== Serum organic acids and sugars in male race walkers across a race walk and recovery ==

Male student race-walking athletes gave serum fasting before a race walk, immediately after it, after 3 h of recovery, and fasting 22 h later. Targeted LC-MS/MS measured short-chain organic acids, keto acids, TCA cycle intermediates, short- and medium-chain fatty acids and sugars. Endurance exercise increases fat oxidation and hepatic ketogenesis, producing ketone bodies such as 3-hydroxybutyrate.

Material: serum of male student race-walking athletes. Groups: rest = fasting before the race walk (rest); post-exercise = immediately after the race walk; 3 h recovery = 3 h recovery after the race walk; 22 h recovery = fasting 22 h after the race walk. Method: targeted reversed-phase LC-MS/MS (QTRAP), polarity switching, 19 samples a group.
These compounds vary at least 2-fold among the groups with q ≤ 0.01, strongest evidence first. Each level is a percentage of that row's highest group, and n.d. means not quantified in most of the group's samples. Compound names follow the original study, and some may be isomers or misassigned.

Name	rest	post-exercise	3 h recovery	22 h recovery
Galactaric acid	10	13	100	15
3-Hydroxybutyric acid	21	100	19	28
Succinic acid	48	100	47	50
3-Hydroxysebacic acid	29	100	32	35
Caprylic acid	82	49	23	100
3-Hydroxyisobutyric acid	71	100	47	55
Capric acid	100	88	24	67
Acetic acid	44	100	53	53
2-Oxoadipic acid	53	100	63	45
Methylmalonic acid	49	100	56	31
2-Hydroxybutyric acid	58	100	46	63
Fructose	96	48	100	67

3-Hydroxybutyrate rises sharply right after the race walk, together with succinate, acetate, methylmalonic acid and 3-hydroxyisobutyrate, consistent with increased fatty acid and branched-chain amino acid oxidation. Galactaric acid peaks only at the 3 h recovery point, which likely reflects a meal, since galactaric acid mainly has a dietary origin. Caprylic and capric acids are lowest at that same non-fasting time point.